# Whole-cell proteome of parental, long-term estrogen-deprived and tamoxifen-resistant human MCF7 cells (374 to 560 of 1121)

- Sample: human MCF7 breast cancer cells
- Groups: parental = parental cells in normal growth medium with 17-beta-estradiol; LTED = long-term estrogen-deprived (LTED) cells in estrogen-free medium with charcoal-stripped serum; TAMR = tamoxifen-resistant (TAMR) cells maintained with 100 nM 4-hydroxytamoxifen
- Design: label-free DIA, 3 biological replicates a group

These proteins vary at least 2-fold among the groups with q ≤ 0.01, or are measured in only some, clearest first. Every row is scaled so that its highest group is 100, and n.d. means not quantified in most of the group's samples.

- FDXR, NADPH:adrenodoxin oxidoreductase, mitochondrial [P22570] — parental = 100, LTED = 51, TAMR = 35
- SLC12A2, Solute carrier family 12 member 2 [P55011] — parental = 40, LTED = 100, TAMR = 92
- ABCC4, ATP-binding cassette sub-family C member 4 [O15439] — parental = 35, LTED = 39, TAMR = 100
- TP53I3, Quinone oxidoreductase PIG3 [Q53FA7] — parental = 89, LTED = 100, TAMR = 36
- USP36, Ubiquitin carboxyl-terminal hydrolase 36 [Q9P275] — parental = 82, LTED = 37, TAMR = 100
- ADSS1, Adenylosuccinate synthetase isozyme 1 [Q8N142] — parental = 73, LTED = 100, TAMR = 23
- DCTD, Deoxycytidylate deaminase [P32321] — parental = 84, LTED = 37, TAMR = 100
- HMGCL, Hydroxymethylglutaryl-CoA lyase, mitochondrial [P35914] — parental = 40, LTED = 100, TAMR = 32
- EMG1, Ribosomal RNA small subunit methyltransferase NEP1 [Q92979] — parental = 64, LTED = 34, TAMR = 100
- PGPEP1, Pyroglutamyl-peptidase 1 [Q9NXJ5] — parental = n.d., LTED = 11, TAMR = 100
- PLXDC2, Plexin domain-containing protein 2 [Q6UX71] — parental = 96, LTED = 100, TAMR = 25
- CUX1, Homeobox protein cut-like 1 [P39880] — parental = 100, LTED = 40, TAMR = 89
- ZNF703, Zinc finger protein 703 [Q9H7S9] — parental = 100, LTED = 29, TAMR = n.d.
- TMA16, Translation machinery-associated protein 16 [Q96EY4] — parental = 100, LTED = 39, TAMR = 76
- RIDA, 2-iminobutanoate/2-iminopropanoate deaminase [P52758] — parental = 43, LTED = 80, TAMR = 100
- SLC9A1, Sodium/hydrogen exchanger 1 [P19634] — parental = 35, LTED = 100, TAMR = 49
- NT5DC3, 5'-nucleotidase domain-containing protein 3 [Q86UY8] — parental = 100, LTED = 31, TAMR = 45
- RALB, Ras-related protein Ral-B [P11234] — parental = 39, LTED = 100, TAMR = 43
- DHRS1, Dehydrogenase/reductase SDR family member 1 [Q96LJ7] — parental = 32, LTED = 100, TAMR = 47
- FASTKD2, FAST kinase domain-containing protein 2, mitochondrial [Q9NYY8] — parental = 91, LTED = 36, TAMR = 100
- COPG2, Coatomer subunit gamma-2 [Q9UBF2] — parental = 95, LTED = 42, TAMR = 100
- ARHGEF10L, Rho guanine nucleotide exchange factor 10-like protein [Q9HCE6] — parental = 100, LTED = 19, TAMR = n.d.
- UXT, Protein UXT [Q9UBK9] — parental = 100, LTED = 36, TAMR = 55
- UGDH, UDP-glucose 6-dehydrogenase [O60701] — parental = 31, LTED = 100, TAMR = 83
- ZNF330, Zinc finger protein 330 [Q9Y3S2] — parental = 100, LTED = 34, TAMR = 81
- AIF1L, Allograft inflammatory factor 1-like [Q9BQI0] — parental = 38, LTED = 68, TAMR = 100
- GRK3, G protein-coupled receptor kinase 3 [P35626] — parental = 59, LTED = 100, TAMR = 13
- STAG2, Cohesin subunit SA-2 [Q8N3U4] — parental = 42, LTED = 88, TAMR = 100
- PPFIBP2, Liprin-beta-2 [Q8ND30] — parental = 32, LTED = 100, TAMR = 72
- DIP2C, Disco-interacting protein 2 homolog C [Q9Y2E4] — parental = 34, LTED = 100, TAMR = 36
- NIBAN2, Protein Niban 2 [Q96TA1] — parental = 41, LTED = 60, TAMR = 100
- CRBN, Protein cereblon [Q96SW2] — parental = 39, LTED = 100, TAMR = 52
- ANKRD44, Serine/threonine-protein phosphatase 6 regulatory ankyrin repeat subunit B [Q8N8A2] — parental = 28, LTED = 100, TAMR = 51
- CD81, CD81 antigen [P60033] — parental = 100, LTED = 62, TAMR = 38
- KLHL7, Kelch-like protein 7 [Q8IXQ5] — parental = 16, LTED = 100, TAMR = 31
- NOLC1, Nucleolar and coiled-body phosphoprotein 1 [Q14978] — parental = 100, LTED = 43, TAMR = 88
- XIAP, E3 ubiquitin-protein ligase XIAP [P98170] — parental = 39, LTED = 100, TAMR = 72
- FBXO4, F-box only protein 4 [Q9UKT5] — parental = 39, LTED = 100, TAMR = 67
- UTP25, U3 small nucleolar RNA-associated protein 25 homolog [Q68CQ4] — parental = 100, LTED = 41, TAMR = 77
- IRAK1, Interleukin-1 receptor-associated kinase 1 [P51617] — parental = 30, LTED = 100, TAMR = 70
- FABP5, Fatty acid-binding protein 5 [Q01469] — parental = 100, LTED = 39, TAMR = 45
- CHCHD4, Mitochondrial intermembrane space import and assembly protein 40 [Q8N4Q1] — parental = 44, LTED = 47, TAMR = 100
- VAMP7, Vesicle-associated membrane protein 7 [P51809] — parental = 36, LTED = 100, TAMR = 85
- PALM3, Paralemmin-3 [A6NDB9] — parental = 47, LTED = 100, TAMR = 34
- CNPY4, Protein canopy homolog 4 [Q8N129] — parental = 28, LTED = 100, TAMR = 30
- IDI1, Isopentenyl-diphosphate Delta-isomerase 1 [Q13907] — parental = 34, LTED = 100, TAMR = 36
- DALRD3, DALR anticodon-binding domain-containing protein 3 [Q5D0E6] — parental = 44, LTED = 100, TAMR = 28
- ARHGEF1, Rho guanine nucleotide exchange factor 1 [Q92888] — parental = 69, LTED = 100, TAMR = 44
- DNAJC16, DnaJ homolog subfamily C member 16 [Q9Y2G8] — parental = 27, LTED = 100, TAMR = 81
- PEX1, Peroxisomal ATPase PEX1 [O43933] — parental = 36, LTED = 100, TAMR = 43
- FLOT1, Flotillin-1 [O75955] — parental = 28, LTED = 86, TAMR = 100
- PDLIM2, PDZ and LIM domain protein 2 [Q96JY6] — parental = 100, LTED = 86, TAMR = 25
- ASRGL1, Isoaspartyl peptidase/L-asparaginase [Q7L266] — parental = 100, LTED = 26, TAMR = n.d.
- TSC22D4, TSC22 domain family protein 4 [Q9Y3Q8] — parental = 35, LTED = 100, TAMR = 46
- PPID, Peptidyl-prolyl cis-trans isomerase D [Q08752] — parental = 100, LTED = 41, TAMR = 93
- CTTNBP2NL, CTTNBP2 N-terminal-like protein [Q9P2B4] — parental = 63, LTED = 100, TAMR = 39
- ZNF384, Zinc finger protein 384 [Q8TF68] — parental = 36, LTED = 32, TAMR = 100
- TPM1, Tropomyosin alpha-1 chain [P09493] — parental = 47, LTED = 100, TAMR = 30
- MTMR1, Phosphatidylinositol-3-phosphate phosphatase MTMR1 [Q13613] — parental = 41, LTED = 100, TAMR = 89
- CEBPB, CCAAT/enhancer-binding protein beta [P17676] — parental = 100, LTED = 48, TAMR = 36
- OCIAD2, OCIA domain-containing protein 2 [Q56VL3] — parental = 36, LTED = 100, TAMR = 51
- PFKFB2, 6-phosphofructo-2-kinase/fructose-2,6-bisphosphatase 2 [O60825] — parental = 100, LTED = 35, TAMR = 33
- STMN1, Stathmin [P16949] — parental = 59, LTED = 100, TAMR = 33
- IGSF3, Immunoglobulin superfamily member 3 [O75054] — parental = 34, LTED = 97, TAMR = 100
- CEP170B, Centrosomal protein of 170 kDa protein B [Q9Y4F5] — parental = 40, LTED = 100, TAMR = 39
- FAR1, Fatty acyl-CoA reductase 1 [Q8WVX9] — parental = 29, LTED = 89, TAMR = 100
- RPS6KA3, Ribosomal protein S6 kinase alpha-3 [P51812] — parental = 100, LTED = 40, TAMR = 43
- L1RE1, LINE-1 retrotransposable element ORF1 protein [Q9UN81] — parental = 84, LTED = 100, TAMR = 40
- ASB9, Ankyrin repeat and SOCS box protein 9 [Q96DX5] — parental = 22, LTED = 100, TAMR = n.d.
- TIGAR, Fructose-2,6-bisphosphatase TIGAR [Q9NQ88] — parental = 100, LTED = 40, TAMR = 77
- STOM, Stomatin [P27105] — parental = 100, LTED = 27, TAMR = 54
- TCP11L1, T-complex protein 11-like protein 1 [Q9NUJ3] — parental = 33, LTED = 58, TAMR = 100
- GFRA1, GDNF family receptor alpha-1 [P56159] — parental = 100, LTED = 35, TAMR = 39
- ITGB5, Integrin beta-5 [P18084] — parental = 71, LTED = 100, TAMR = 35
- UTP20, Small subunit processome component 20 homolog [O75691] — parental = 100, LTED = 38, TAMR = 61
- GPRC5A, Retinoic acid-induced protein 3 [Q8NFJ5] — parental = 17, LTED = 100, TAMR = n.d.
- SHPK, Sedoheptulokinase [Q9UHJ6] — parental = 100, LTED = 43, TAMR = 98
- MVD, Diphosphomevalonate decarboxylase [P53602] — parental = 47, LTED = 100, TAMR = 40
- MLF2, Myeloid leukemia factor 2 [Q15773] — parental = 61, LTED = 34, TAMR = 100
- YARS2, Tyrosine--tRNA ligase, mitochondrial [Q9Y2Z4] — parental = 100, LTED = 43, TAMR = 56
- AKAP12, A-kinase anchor protein 12 [Q02952] — parental = 23, LTED = 100, TAMR = n.d.
- DHCR24, Delta(24)-sterol reductase [Q15392] — parental = 36, LTED = 100, TAMR = 55
- NQO1, NAD(P)H dehydrogenase [quinone] 1 [P15559] — parental = 42, LTED = 66, TAMR = 100
- CERS5, Ceramide synthase 5 [Q8N5B7] — parental = 49, LTED = 100, TAMR = 34
- ALDH6A1, Methylmalonate-semialdehyde/malonate-semialdehyde dehydrogenase [acylating], mitochondrial [Q02252] — parental = 39, LTED = 100, TAMR = 70
- PRSS8, Prostasin [Q16651] — parental = 38, LTED = 100, TAMR = 33
- EML3, Echinoderm microtubule-associated protein-like 3 [Q32P44] — parental = 83, LTED = 100, TAMR = 43
- HSDL2, Hydroxysteroid dehydrogenase-like protein 2 [Q6YN16] — parental = 82, LTED = 40, TAMR = 100
- SULT2B1, Sulfotransferase 2B1 [O00204] — parental = 100, LTED = 43, TAMR = 96
- TTYH3, Protein tweety homolog 3 [Q9C0H2] — parental = 100, LTED = 85, TAMR = 31
- AKT1, RAC-alpha serine/threonine-protein kinase [P31749] — parental = 40, LTED = 100, TAMR = 66
- LASP1, LIM and SH3 domain protein 1 [Q14847] — parental = 41, LTED = 100, TAMR = 51
- NENF, Neudesin [Q9UMX5] — parental = 89, LTED = 44, TAMR = 100
- TGOLN2, Trans-Golgi network integral membrane protein 2 [O43493] — parental = 100, LTED = 35, TAMR = 83
- ITGB4, Integrin beta-4 [P16144] — parental = 40, LTED = 100, TAMR = 80
- SUGP2, SURP and G-patch domain-containing protein 2 [Q8IX01] — parental = 86, LTED = 41, TAMR = 100
- N4BP3, NEDD4-binding protein 3 [O15049] — parental = 100, LTED = 46, TAMR = 39
- TXLNG, Gamma-taxilin [Q9NUQ3] — parental = 100, LTED = 42, TAMR = 62
- KCTD12, BTB/POZ domain-containing protein KCTD12 [Q96CX2] — parental = 100, LTED = 41, TAMR = 43
- NRAS, GTPase NRas [P01111] — parental = 40, LTED = 100, TAMR = 50
- GPX4, Phospholipid hydroperoxide glutathione peroxidase GPX4 [P36969] — parental = 100, LTED = 34, TAMR = 40
- CAP2, Adenylyl cyclase-associated protein 2 [P40123] — parental = 100, LTED = 56, TAMR = 39
- ABLIM1, Actin-binding LIM protein 1 [O14639] — parental = 100, LTED = 29, TAMR = 72
- ZNF280D, Zinc finger protein 280D [Q6N043] — parental = 43, LTED = 100, TAMR = 39
- PPP1R3D, Protein phosphatase 1 regulatory subunit 3D [O95685] — parental = 39, LTED = 100, TAMR = 59
- RALGPS2, Ras-specific guanine nucleotide-releasing factor RalGPS2 [Q86X27] — parental = 88, LTED = 100, TAMR = 33
- RHOC, Rho-related GTP-binding protein RhoC [P08134] — parental = 41, LTED = 100, TAMR = 57
- CORO2A, Coronin-2A [Q92828] — parental = 28, LTED = 100, TAMR = 40
- CASP8, Caspase-8 [Q14790] — parental = 100, LTED = 38, TAMR = 52
- EMD, Emerin [P50402] — parental = 37, LTED = 100, TAMR = 66
- MTM1, Myotubularin [Q13496] — parental = 41, LTED = 100, TAMR = 82
- DOCK6, Dedicator of cytokinesis protein 6 [Q96HP0] — parental = 59, LTED = 100, TAMR = 34
- GPC1, Glypican-1 [P35052] — parental = 60, LTED = 100, TAMR = 25
- GSS, Glutathione synthetase [P48637] — parental = 66, LTED = 100, TAMR = 44
- ICA1, Islet cell autoantigen 1 [Q05084] — parental = 34, LTED = 100, TAMR = 53
- APOE, Apolipoprotein E [P02649] — parental = 100, LTED = 32, TAMR = 37
- ITGA3, Integrin alpha-3 [P26006] — parental = 62, LTED = 100, TAMR = 38
- LMAN1, Protein ERGIC-53 [P49257] — parental = 88, LTED = 46, TAMR = 100
- UNC93B1, Protein unc-93 homolog B1 [Q9H1C4] — parental = 53, LTED = 36, TAMR = 100
- SULT1A3/SULT1A4, Sulfotransferase 1A3 [P0DMM9] — parental = 100, LTED = 28, TAMR = 42
- ALDH4A1, Delta-1-pyrroline-5-carboxylate dehydrogenase, mitochondrial [P30038] — parental = 42, LTED = 100, TAMR = 58
- KEAP1, Kelch-like ECH-associated protein 1 [Q14145] — parental = 42, LTED = 59, TAMR = 100
- TENM3, Teneurin-3 [Q9P273] — parental = 100, LTED = n.d., TAMR = 28
- PCIF1, mRNA (2'-O-methyladenosine-N(6)-)-methyltransferase [Q9H4Z3] — parental = 40, LTED = 100, TAMR = 58
- PICK1, PRKCA-binding protein [Q9NRD5] — parental = 39, LTED = 100, TAMR = 59
- GABPB1, GA-binding protein subunit beta-1 [Q06547] — parental = 38, LTED = 100, TAMR = 33
- PFAS, Phosphoribosylformylglycinamidine synthase [O15067] — parental = 99, LTED = 45, TAMR = 100
- TUBA4A, Tubulin alpha-4A chain [P68366] — parental = 32, LTED = 100, TAMR = 34
- NPTXR, Neuronal pentraxin receptor [O95502] — parental = 15, LTED = 100, TAMR = 36
- DIP2B, Disco-interacting protein 2 homolog B [Q9P265] — parental = 48, LTED = 100, TAMR = 46
- ANGEL1, Protein angel homolog 1 [Q9UNK9] — parental = 100, LTED = 33, TAMR = 51
- LRCH4, Leucine-rich repeat and calponin homology domain-containing protein 4 [O75427] — parental = 44, LTED = 100, TAMR = 40
- APRT, Adenine phosphoribosyltransferase [P07741] — parental = 100, LTED = 44, TAMR = 96
- ATP2B4, Plasma membrane calcium-transporting ATPase 4 [P23634] — parental = 100, LTED = 43, TAMR = 97
- HSPA12A, Heat shock 70 kDa protein 12A [O43301] — parental = 100, LTED = 44, TAMR = 23
- DHCR7, 7-dehydrocholesterol reductase [Q9UBM7] — parental = 36, LTED = 100, TAMR = 53
- MINDY1, Ubiquitin carboxyl-terminal hydrolase MINDY-1 [Q8N5J2] — parental = 33, LTED = 100, TAMR = 25
- TRIOBP, TRIO and F-actin-binding protein [Q9H2D6] — parental = 45, LTED = 100, TAMR = 39
- PRKAR2B, cAMP-dependent protein kinase type II-beta regulatory subunit [P31323] — parental = 50, LTED = 100, TAMR = 33
- TFPI, Tissue factor pathway inhibitor [P10646] — parental = 23, LTED = 100, TAMR = 52
- NSFL1C, NSFL1 cofactor p47 [Q9UNZ2] — parental = 60, LTED = 100, TAMR = 43
- BOK, Bcl-2-related ovarian killer protein [Q9UMX3] — parental = 19, LTED = 100, TAMR = 18
- ODC1, Ornithine decarboxylase [P11926] — parental = 25, LTED = 98, TAMR = 100
- SGSM3, Small G protein signaling modulator 3 [Q96HU1] — parental = 19, LTED = 100, TAMR = 64
- ERAL1, GTPase Era, mitochondrial [O75616] — parental = 100, LTED = 45, TAMR = 84
- MYH9, Myosin-9 [P35579] — parental = 49, LTED = 100, TAMR = 45
- PGD, 6-phosphogluconate dehydrogenase, decarboxylating [P52209] — parental = 55, LTED = 100, TAMR = 48
- CHLSN, Protein cholesin [Q9BRJ6] — parental = 74, LTED = 100, TAMR = 43
- RDH11, Retinol dehydrogenase 11 [Q8TC12] — parental = 63, LTED = 100, TAMR = 42
- SLC67A1, Solute carrier family 67 member A1 [Q96BI1] — parental = 46, LTED = 100, TAMR = 31
- RP2, Protein XRP2 [O75695] — parental = 50, LTED = 100, TAMR = 39
- BCL11B, B-cell lymphoma/leukemia 11B [Q9C0K0] — parental = 66, LTED = 41, TAMR = 100
- TRIM36, E3 ubiquitin-protein ligase TRIM36 [Q9NQ86] — parental = 60, LTED = 100, TAMR = 33
- HMGCS1, Hydroxymethylglutaryl-CoA synthase, cytoplasmic [Q01581] — parental = 39, LTED = 100, TAMR = 49
- PLSCR1, Phospholipid scramblase 1 [O15162] — parental = 100, LTED = 42, TAMR = 31
- ACLY, ATP-citrate synthase [P53396] — parental = 43, LTED = 100, TAMR = 69
- HLCS, Biotin--protein ligase [P50747] — parental = 70, LTED = 100, TAMR = 38
- PPP3CA, Protein phosphatase 3 catalytic subunit alpha [Q08209] — parental = 40, LTED = 100, TAMR = 69
- NOL11, Nucleolar protein 11 [Q9H8H0] — parental = 100, LTED = 38, TAMR = 71
- CXADR, Coxsackievirus and adenovirus receptor [P78310] — parental = 26, LTED = 100, TAMR = 93
- PNKD, Probable thioesterase PNKD [Q8N490] — parental = 100, LTED = 40, TAMR = 72
- ASDURF, ASNSD1 upstream open reading frame protein [L0R819] — parental = 100, LTED = 40, TAMR = 51
- NEK9, Serine/threonine-protein kinase Nek9 [Q8TD19] — parental = 100, LTED = n.d., TAMR = 30
- WWOX, WW domain-containing oxidoreductase [Q9NZC7] — parental = 74, LTED = 41, TAMR = 100
- SDK1, Protein sidekick-1 [Q7Z5N4] — parental = 29, LTED = 100, TAMR = n.d.
- GCAT, 2-amino-3-ketobutyrate coenzyme A ligase, mitochondrial [O75600] — parental = 52, LTED = 43, TAMR = 100
- ENTPD5, Nucleoside diphosphate phosphatase ENTPD5 [O75356] — parental = 35, LTED = 100, TAMR = 42
- GSTT1, Glutathione S-transferase theta-1 [P30711] — parental = 47, LTED = 100, TAMR = 35
- NDUFAF2, NADH dehydrogenase [ubiquinone] 1 alpha subcomplex assembly factor 2 [Q8N183] — parental = 100, LTED = 49, TAMR = 100
- CERS4, Ceramide synthase 4 [Q9HA82] — parental = 36, LTED = 100, TAMR = 31
- RMDN1, Regulator of microtubule dynamics protein 1 [Q96DB5] — parental = 44, LTED = 100, TAMR = 61
- MPDZ, Multiple PDZ domain protein [O75970] — parental = 54, LTED = 100, TAMR = 34
- SDHB, Succinate dehydrogenase [ubiquinone] iron-sulfur subunit, mitochondrial [P21912] — parental = 83, LTED = 39, TAMR = 100
- TUBB6, Tubulin beta-6 chain [Q9BUF5] — parental = 100, LTED = 96, TAMR = 40
- GMPR, GMP reductase 1 [P36959] — parental = 52, LTED = 100, TAMR = 27
- GNAI2, Guanine nucleotide-binding protein G(i) subunit alpha-2 [P04899] — parental = 77, LTED = 100, TAMR = 44
- GALNS, N-acetylgalactosamine-6-sulfatase [P34059] — parental = 100, LTED = 42, TAMR = 81
- TACC1, Transforming acidic coiled-coil-containing protein 1 [O75410] — parental = 40, LTED = 80, TAMR = 100
- SVIL, Supervillin [O95425] — parental = 44, LTED = 92, TAMR = 100
- ARMCX1, Armadillo repeat-containing X-linked protein 1 [Q9P291] — parental = 74, LTED = 28, TAMR = 100
- DHX33, ATP-dependent RNA helicase DHX33 [Q9H6R0] — parental = 82, LTED = 39, TAMR = 100
- PRKACB, cAMP-dependent protein kinase catalytic subunit beta [P22694] — parental = 38, LTED = 100, TAMR = 45
- ARPC1A, Actin-related protein 2/3 complex subunit 1A [Q92747] — parental = 47, LTED = 87, TAMR = 100
- TACSTD2, Tumor-associated calcium signal transducer 2 [P09758] — parental = 46, LTED = 39, TAMR = 100
- PTK7, Inactive tyrosine-protein kinase 7 [Q13308] — parental = 63, LTED = 39, TAMR = 100
- PODXL, Podocalyxin [O00592] — parental = 44, LTED = 100, TAMR = 36
- GALK1, Galactokinase [P51570] — parental = 97, LTED = 47, TAMR = 100